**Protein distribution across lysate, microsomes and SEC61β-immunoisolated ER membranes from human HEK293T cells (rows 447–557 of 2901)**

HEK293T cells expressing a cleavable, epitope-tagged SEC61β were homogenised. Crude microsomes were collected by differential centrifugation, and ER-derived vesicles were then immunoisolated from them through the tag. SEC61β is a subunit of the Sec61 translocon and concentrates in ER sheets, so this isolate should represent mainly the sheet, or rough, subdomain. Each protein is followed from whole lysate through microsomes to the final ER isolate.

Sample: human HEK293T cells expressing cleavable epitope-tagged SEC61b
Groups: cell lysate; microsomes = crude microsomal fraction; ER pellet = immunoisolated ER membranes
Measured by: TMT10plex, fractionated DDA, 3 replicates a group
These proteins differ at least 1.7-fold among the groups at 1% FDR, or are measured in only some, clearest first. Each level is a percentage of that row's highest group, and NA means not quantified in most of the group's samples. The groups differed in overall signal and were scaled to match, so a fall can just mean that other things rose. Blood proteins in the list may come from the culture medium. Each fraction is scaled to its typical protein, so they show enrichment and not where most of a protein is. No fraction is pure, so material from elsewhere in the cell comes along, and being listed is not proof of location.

{"symbol": "GANC", "accession": "Q8TET4", "name": "Neutral alpha-glucosidase C", "cell lysate": 9, "microsomes": 23, "ER pellet": 100}
{"symbol": "ATPAF1", "accession": "Q5TC12", "name": "ATP synthase mitochondrial F1 complex assembly factor 1", "cell lysate": 44, "microsomes": 13, "ER pellet": 100}
{"symbol": "LSS", "accession": "P48449", "name": "Lanosterol synthase", "cell lysate": 13, "microsomes": 21, "ER pellet": 100}
{"symbol": "HSD17B7", "accession": "P56937", "name": "3-keto-steroid reductase/17-beta-hydroxysteroid dehydrogenase 7", "cell lysate": 13, "microsomes": 32, "ER pellet": 100}
{"symbol": "SREBF2", "accession": "Q12772", "name": "Sterol regulatory element-binding protein 2", "cell lysate": 9, "microsomes": 35, "ER pellet": 100}
{"symbol": "REEP3", "accession": "Q6NUK4", "name": "Receptor expression-enhancing protein 3", "cell lysate": 9, "microsomes": 19, "ER pellet": 100}
{"symbol": "FUCA2", "accession": "Q9BTY2", "name": "Plasma alpha-L-fucosidase", "cell lysate": 10, "microsomes": 20, "ER pellet": 100}
{"symbol": "CYBC1", "accession": "Q9BQA9", "name": "Cytochrome b-245 chaperone 1", "cell lysate": 11, "microsomes": 31, "ER pellet": 100}
{"symbol": "SRSF8", "accession": "Q9BRL6", "name": "Serine/arginine-rich splicing factor 8", "cell lysate": 74, "microsomes": 100, "ER pellet": 13}
{"symbol": "PTPRJ", "accession": "Q12913", "name": "Receptor-type tyrosine-protein phosphatase eta", "cell lysate": 15, "microsomes": 24, "ER pellet": 100}
{"symbol": "DHTKD1", "accession": "Q96HY7", "name": "2-oxoadipate dehydrogenase complex component E1", "cell lysate": 100, "microsomes": 20, "ER pellet": 14}
{"symbol": "RPL13", "accession": "P26373", "name": "Large ribosomal subunit protein eL13", "cell lysate": 12, "microsomes": 100, "ER pellet": 26}
{"symbol": "ALG2", "accession": "Q9H553", "name": "Alpha-1,3/1,6-mannosyltransferase ALG2", "cell lysate": 10, "microsomes": 27, "ER pellet": 100}
{"symbol": "RPL8", "accession": "P62917", "name": "Large ribosomal subunit protein uL2", "cell lysate": 11, "microsomes": 100, "ER pellet": 14}
{"symbol": "CCDC85C", "accession": "A6NKD9", "name": "Coiled-coil domain-containing protein 85C", "cell lysate": 21, "microsomes": 14, "ER pellet": 100}
{"symbol": "DDRGK1", "accession": "Q96HY6", "name": "DDRGK domain-containing protein 1", "cell lysate": 10, "microsomes": 23, "ER pellet": 100}
{"symbol": "PEX11B", "accession": "O96011", "name": "Peroxisomal membrane protein 11B", "cell lysate": 10, "microsomes": 24, "ER pellet": 100}
{"symbol": "GOSR2", "accession": "O14653", "name": "Golgi SNAP receptor complex member 2", "cell lysate": 10, "microsomes": 34, "ER pellet": 100}
{"symbol": "SUMF1", "accession": "Q8NBK3", "name": "Formylglycine-generating enzyme", "cell lysate": 10, "microsomes": 22, "ER pellet": 100}
{"symbol": "MLEC", "accession": "Q14165", "name": "Malectin", "cell lysate": 10, "microsomes": 25, "ER pellet": 100}
{"symbol": "TMEM131L", "accession": "A2VDJ0", "name": "Transmembrane protein 131-like", "cell lysate": 10, "microsomes": 22, "ER pellet": 100}
{"symbol": "COMT", "accession": "P21964", "name": "Catechol O-methyltransferase", "cell lysate": 12, "microsomes": 22, "ER pellet": 100}
{"symbol": "HSPA13", "accession": "P48723", "name": "Heat shock 70 kDa protein 13", "cell lysate": 11, "microsomes": 24, "ER pellet": 100}
{"symbol": "UGGT2", "accession": "Q9NYU1", "name": "UDP-glucose:glycoprotein glucosyltransferase 2", "cell lysate": 12, "microsomes": 20, "ER pellet": 100}
{"symbol": "RDH10", "accession": "Q8IZV5", "name": "Retinol dehydrogenase 10", "cell lysate": 12, "microsomes": 23, "ER pellet": 100}
{"symbol": "RBMX", "accession": "P38159", "name": "RNA-binding motif protein, X chromosome", "cell lysate": 14, "microsomes": 100, "ER pellet": 8}
{"symbol": "CYP4F22", "accession": "Q6NT55", "name": "Ultra-long-chain fatty acid omega-hydroxylase", "cell lysate": 12, "microsomes": 25, "ER pellet": 100}
{"symbol": "PIGK", "accession": "Q92643", "name": "GPI-anchor transamidase", "cell lysate": 11, "microsomes": 19, "ER pellet": 100}
{"symbol": "PTPRN2", "accession": "Q92932", "name": "Receptor-type tyrosine-protein phosphatase N2", "cell lysate": 20, "microsomes": 15, "ER pellet": 100}
{"symbol": "FKBP10", "accession": "Q96AY3", "name": "Peptidyl-prolyl cis-trans isomerase FKBP10", "cell lysate": 12, "microsomes": 24, "ER pellet": 100}
{"symbol": "RPL3", "accession": "P39023", "name": "Large ribosomal subunit protein uL3", "cell lysate": 13, "microsomes": 100, "ER pellet": 24}
{"symbol": "ATP6AP1", "accession": "Q15904", "name": "V-type proton ATPase subunit S1", "cell lysate": 13, "microsomes": 44, "ER pellet": 100}
{"symbol": "LRCH4", "accession": "O75427", "name": "Leucine-rich repeat and calponin homology domain-containing protein 4", "cell lysate": 8, "microsomes": 29, "ER pellet": 100}
{"symbol": "CNPY3", "accession": "Q9BT09", "name": "Protein canopy homolog 3", "cell lysate": 10, "microsomes": 31, "ER pellet": 100}
{"symbol": "PTRH2", "accession": "Q9Y3E5", "name": "Peptidyl-tRNA hydrolase 2, mitochondrial", "cell lysate": 12, "microsomes": 24, "ER pellet": 100}
{"symbol": "SLC27A2", "accession": "O14975", "name": "Long-chain fatty acid transport protein 2", "cell lysate": 14, "microsomes": 22, "ER pellet": 100}
{"symbol": "FRRS1L", "accession": "Q9P0K9", "name": "DOMON domain-containing protein FRRS1L", "cell lysate": 12, "microsomes": 19, "ER pellet": 100}
{"symbol": "LCLAT1", "accession": "Q6UWP7", "name": "Lysocardiolipin acyltransferase 1", "cell lysate": 12, "microsomes": 20, "ER pellet": 100}
{"symbol": "TMED10", "accession": "P49755", "name": "Transmembrane emp24 domain-containing protein 10", "cell lysate": 11, "microsomes": 31, "ER pellet": 100}
{"symbol": "FRAS1", "accession": "Q86XX4", "name": "Extracellular matrix organizing protein FRAS1", "cell lysate": 13, "microsomes": 27, "ER pellet": 100}
{"symbol": "CLGN", "accession": "O14967", "name": "Calmegin", "cell lysate": 11, "microsomes": 31, "ER pellet": 100}
{"symbol": "IL27RA", "accession": "Q6UWB1", "name": "Interleukin-27 receptor subunit alpha", "cell lysate": 14, "microsomes": 19, "ER pellet": 100}
{"symbol": "RPL21", "accession": "P46778", "name": "Large ribosomal subunit protein eL21", "cell lysate": 13, "microsomes": 100, "ER pellet": 30}
{"symbol": "EOGT", "accession": "Q5NDL2", "name": "EGF domain-specific O-linked N-acetylglucosamine transferase", "cell lysate": 12, "microsomes": 27, "ER pellet": 100}
{"symbol": "TMEM38A", "accession": "Q9H6F2", "name": "Trimeric intracellular cation channel type A", "cell lysate": 13, "microsomes": 26, "ER pellet": 100}
{"symbol": "PTBP3", "accession": "O95758", "name": "Polypyrimidine tract-binding protein 3", "cell lysate": 100, "microsomes": 92, "ER pellet": 10}
{"symbol": "CST3", "accession": "P01034", "name": "Cystatin-C", "cell lysate": 13, "microsomes": 29, "ER pellet": 100}
{"symbol": "ITGB5", "accession": "P18084", "name": "Integrin beta-5", "cell lysate": 9, "microsomes": 18, "ER pellet": 100}
{"symbol": "RNF5", "accession": "Q99942", "name": "E3 ubiquitin-protein ligase RNF5", "cell lysate": 13, "microsomes": 24, "ER pellet": 100}
{"symbol": "REEP4", "accession": "Q9H6H4", "name": "Receptor expression-enhancing protein 4", "cell lysate": 12, "microsomes": 28, "ER pellet": 100}
{"symbol": "PRDX4", "accession": "Q13162", "name": "Peroxiredoxin-4", "cell lysate": 11, "microsomes": 29, "ER pellet": 100}
{"symbol": "RDH14", "accession": "Q9HBH5", "name": "Retinol dehydrogenase 14", "cell lysate": 13, "microsomes": 24, "ER pellet": 100}
{"symbol": "TMED4", "accession": "Q7Z7H5", "name": "Transmembrane emp24 domain-containing protein 4", "cell lysate": 13, "microsomes": 40, "ER pellet": 100}
{"symbol": "CRTAP", "accession": "O75718", "name": "Cartilage-associated protein", "cell lysate": 11, "microsomes": 20, "ER pellet": 100}
{"symbol": "SRSF6", "accession": "Q13247", "name": "Serine/arginine-rich splicing factor 6", "cell lysate": 20, "microsomes": 100, "ER pellet": 14}
{"symbol": "EDEM3", "accession": "Q9BZQ6", "name": "ER degradation-enhancing alpha-mannosidase-like protein 3", "cell lysate": 23, "microsomes": 15, "ER pellet": 100}
{"symbol": "GRAMD1C", "accession": "Q8IYS0", "name": "Protein Aster-C", "cell lysate": 12, "microsomes": 36, "ER pellet": 100}
{"symbol": "ATP6AP2", "accession": "O75787", "name": "Renin receptor", "cell lysate": 13, "microsomes": 22, "ER pellet": 100}
{"symbol": "SULF2", "accession": "Q8IWU5", "name": "Extracellular sulfatase Sulf-2", "cell lysate": 12, "microsomes": 31, "ER pellet": 100}
{"symbol": "GXYLT1", "accession": "Q4G148", "name": "Glucoside xylosyltransferase 1", "cell lysate": 13, "microsomes": 30, "ER pellet": 100}
{"symbol": "RBMXL1", "accession": "Q96E39", "name": "RNA binding motif protein, X-linked-like-1", "cell lysate": 14, "microsomes": 100, "ER pellet": 9}
{"symbol": "RAB6A", "accession": "P20340", "name": "Ras-related protein Rab-6A", "cell lysate": 14, "microsomes": 31, "ER pellet": 100}
{"symbol": "NAAA", "accession": "Q02083", "name": "N-acylethanolamine-hydrolyzing acid amidase", "cell lysate": 12, "microsomes": 21, "ER pellet": 100}
{"symbol": "RFC5", "accession": "P40937", "name": "Replication factor C subunit 5", "cell lysate": 18, "microsomes": 16, "ER pellet": 100}
{"symbol": "PLOD3", "accession": "O60568", "name": "Multifunctional procollagen lysine hydroxylase and glycosyltransferase LH3", "cell lysate": 12, "microsomes": 26, "ER pellet": 100}
{"symbol": "GINM1", "accession": "Q9NU53", "name": "Glycoprotein integral membrane protein 1", "cell lysate": 14, "microsomes": 39, "ER pellet": 100}
{"symbol": "BAIAP2", "accession": "Q9UQB8", "name": "BAR/IMD domain-containing adapter protein 2", "cell lysate": 12, "microsomes": 27, "ER pellet": 100}
{"symbol": "GYS1", "accession": "P13807", "name": "Glycogen [starch] synthase, muscle", "cell lysate": 16, "microsomes": 100, "ER pellet": 62}
{"symbol": "FKBP8", "accession": "Q14318", "name": "Peptidyl-prolyl cis-trans isomerase FKBP8", "cell lysate": 13, "microsomes": 37, "ER pellet": 100}
{"symbol": "SRSF3", "accession": "P84103", "name": "Serine/arginine-rich splicing factor 3", "cell lysate": 23, "microsomes": 100, "ER pellet": 12}
{"symbol": "STIM1", "accession": "Q13586", "name": "Stromal interaction molecule 1", "cell lysate": 13, "microsomes": 27, "ER pellet": 100}
{"symbol": "NFXL1", "accession": "Q6ZNB6", "name": "NF-X1-type zinc finger protein NFXL1", "cell lysate": 13, "microsomes": 30, "ER pellet": 100}
{"symbol": "APOL2", "accession": "Q9BQE5", "name": "Apolipoprotein L2", "cell lysate": 13, "microsomes": 25, "ER pellet": 100}
{"symbol": "DBF4", "accession": "Q9UBU7", "name": "Protein DBF4 homolog A", "cell lysate": 12, "microsomes": 23, "ER pellet": 100}
{"symbol": "NID1", "accession": "P14543", "name": "Nidogen-1", "cell lysate": 14, "microsomes": 27, "ER pellet": 100}
{"symbol": "DSN1", "accession": "Q9H410", "name": "Kinetochore-associated protein DSN1 homolog", "cell lysate": 65, "microsomes": 100, "ER pellet": 8}
{"symbol": "ITPR2", "accession": "Q14571", "name": "Inositol 1,4,5-trisphosphate-gated calcium channel ITPR2", "cell lysate": 12, "microsomes": 56, "ER pellet": 100}
{"symbol": "TOR3A", "accession": "Q9H497", "name": "Torsin-3A", "cell lysate": 14, "microsomes": 28, "ER pellet": 100}
{"symbol": "RPL35A", "accession": "P18077", "name": "Large ribosomal subunit protein eL33", "cell lysate": 14, "microsomes": 100, "ER pellet": 22}
{"symbol": "METTL9", "accession": "Q9H1A3", "name": "Protein-L-histidine N-pros-methyltransferase", "cell lysate": 11, "microsomes": 24, "ER pellet": 100}
{"symbol": "RPL12", "accession": "P30050", "name": "Large ribosomal subunit protein uL11", "cell lysate": 12, "microsomes": 100, "ER pellet": 19}
{"symbol": "NCOR2", "accession": "Q9Y618", "name": "Nuclear receptor corepressor 2", "cell lysate": 15, "microsomes": 21, "ER pellet": 100}
{"symbol": "RPS6", "accession": "P62753", "name": "Small ribosomal subunit protein eS6", "cell lysate": 15, "microsomes": 100, "ER pellet": 13}
{"symbol": "ZNF687", "accession": "Q8N1G0", "name": "Zinc finger protein 687", "cell lysate": 15, "microsomes": 17, "ER pellet": 100}
{"symbol": "PLOD1", "accession": "Q02809", "name": "Procollagen-lysine,2-oxoglutarate 5-dioxygenase 1", "cell lysate": 12, "microsomes": 25, "ER pellet": 100}
{"symbol": "RPL3L", "accession": "Q92901", "name": "Ribosomal protein uL3-like", "cell lysate": 15, "microsomes": 100, "ER pellet": 27}
{"symbol": "RPL28", "accession": "P46779", "name": "Large ribosomal subunit protein eL28", "cell lysate": 11, "microsomes": 100, "ER pellet": 27}
{"symbol": "WRNIP1", "accession": "Q96S55", "name": "ATPase WRNIP1", "cell lysate": 18, "microsomes": 17, "ER pellet": 100}
{"symbol": "TXNDC12", "accession": "O95881", "name": "Thioredoxin domain-containing protein 12", "cell lysate": 12, "microsomes": 24, "ER pellet": 100}
{"symbol": "FKBP2", "accession": "P26885", "name": "Peptidyl-prolyl cis-trans isomerase FKBP2", "cell lysate": 12, "microsomes": 26, "ER pellet": 100}
{"symbol": "DCAKD", "accession": "Q8WVC6", "name": "Dephospho-CoA kinase domain-containing protein", "cell lysate": 11, "microsomes": 22, "ER pellet": 100}
{"symbol": "SRSF5", "accession": "Q13243", "name": "Serine/arginine-rich splicing factor 5", "cell lysate": 24, "microsomes": 100, "ER pellet": 12}
{"symbol": "DESI2", "accession": "Q9BSY9", "name": "Deubiquitinase DESI2", "cell lysate": 9, "microsomes": 21, "ER pellet": 100}
{"symbol": "HS6ST2", "accession": "Q96MM7", "name": "Heparan-sulfate 6-O-sulfotransferase 2", "cell lysate": 13, "microsomes": 27, "ER pellet": 100}
{"symbol": "TBL2", "accession": "Q9Y4P3", "name": "Transducin beta-like protein 2", "cell lysate": 12, "microsomes": 23, "ER pellet": 100}
{"symbol": "MINPP1", "accession": "Q9UNW1", "name": "Multiple inositol polyphosphate phosphatase 1", "cell lysate": 13, "microsomes": 20, "ER pellet": 100}
{"symbol": "TMEM9B", "accession": "Q9NQ34", "name": "Transmembrane protein 9B", "cell lysate": 14, "microsomes": 59, "ER pellet": 100}
{"symbol": "BAG2", "accession": "O95816", "name": "BAG family molecular chaperone regulator 2", "cell lysate": 12, "microsomes": 28, "ER pellet": 100}
{"symbol": "MIA2", "accession": "Q96PC5", "name": "Melanoma inhibitory activity protein 2", "cell lysate": 10, "microsomes": 28, "ER pellet": 100}
{"symbol": "MTDH", "accession": "Q86UE4", "name": "Protein LYRIC", "cell lysate": 11, "microsomes": 26, "ER pellet": 100}
{"symbol": "RPL27", "accession": "P61353", "name": "Large ribosomal subunit protein eL27", "cell lysate": 13, "microsomes": 100, "ER pellet": 28}
{"symbol": "RPL34", "accession": "P49207", "name": "Large ribosomal subunit protein eL34", "cell lysate": 12, "microsomes": 100, "ER pellet": 21}
{"symbol": "P4HA2", "accession": "O15460", "name": "Prolyl 4-hydroxylase subunit alpha-2", "cell lysate": 13, "microsomes": 55, "ER pellet": 100}
{"symbol": "SNAP47", "accession": "Q5SQN1", "name": "Synaptosomal-associated protein 47", "cell lysate": 15, "microsomes": 33, "ER pellet": 100}
{"symbol": "RPL15", "accession": "P61313", "name": "Large ribosomal subunit protein eL15", "cell lysate": 14, "microsomes": 100, "ER pellet": 17}
{"symbol": "PDIA5", "accession": "Q14554", "name": "Protein disulfide-isomerase A5", "cell lysate": 14, "microsomes": 35, "ER pellet": 100}
{"symbol": "ARMC1", "accession": "Q9NVT9", "name": "Armadillo repeat-containing protein 1", "cell lysate": 36, "microsomes": 17, "ER pellet": 100}
{"symbol": "ARHGAP18", "accession": "Q8N392", "name": "Rho GTPase-activating protein 18", "cell lysate": 28, "microsomes": 17, "ER pellet": 100}
{"symbol": "MIA3", "accession": "Q5JRA6", "name": "Transport and Golgi organization protein 1 homolog", "cell lysate": 11, "microsomes": 27, "ER pellet": 100}
{"symbol": "PEX3", "accession": "P56589", "name": "Peroxisomal biogenesis factor 3", "cell lysate": 13, "microsomes": 36, "ER pellet": 100}
{"symbol": "RAB10", "accession": "P61026", "name": "Ras-related protein Rab-10", "cell lysate": 13, "microsomes": 30, "ER pellet": 100}